== Escherichia coli proteome before and after arabinose induction of citramalate synthase in fed-batch fermentation ==

Escherichia coli BW25113 lacking lactate dehydrogenase (ldhA) was grown in high-cell-density, glucose-limited fed-batch bioreactors. The cells carry a pBAD plasmid in which the engineered citramalate synthase CimA3.7 is under an arabinose-inducible promoter. CimA3.7 condenses pyruvate and acetyl-CoA into citramalate, a compound E. coli does not normally make. Cells were sampled just before L-arabinose was added and again 4 h and 21.5 h afterwards.

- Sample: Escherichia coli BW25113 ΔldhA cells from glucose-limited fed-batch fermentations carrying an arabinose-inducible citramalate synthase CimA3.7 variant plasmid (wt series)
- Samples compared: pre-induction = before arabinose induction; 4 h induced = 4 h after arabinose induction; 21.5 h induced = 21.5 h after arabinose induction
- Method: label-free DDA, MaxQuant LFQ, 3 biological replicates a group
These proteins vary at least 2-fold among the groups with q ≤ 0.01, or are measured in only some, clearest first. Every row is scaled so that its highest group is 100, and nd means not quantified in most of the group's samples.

Symbol,Description,pre-induction,4 h induced,21.5 h induced
araF,L-arabinose-binding periplasmic protein,<1,56,100
uxaB,Altronate oxidoreductase,nd,1,100
rspB,Starvation-sensing protein RspB,nd,7,100
uxaC,Uronate isomerase,10,35,100
nanE,Putative N-acetylmannosamine-6-phosphate 2-epimerase,nd,13,100

The arabinose-binding periplasmic protein AraF climbs from barely measurable before induction to its highest level late in the run, as expected when arabinose is used as the inducer. UxaB and UxaC of hexuronate catabolism, NanE of N-acetylmannosamine catabolism, and RspB also peak at 21.5 h, pointing to a late shift towards alternative sugar-acid catabolism during prolonged fed-batch culture. Similar induction responses occur whether or not the enzyme is catalytically active, so these changes mainly reflect induction and recombinant protein production rather than citramalate itself.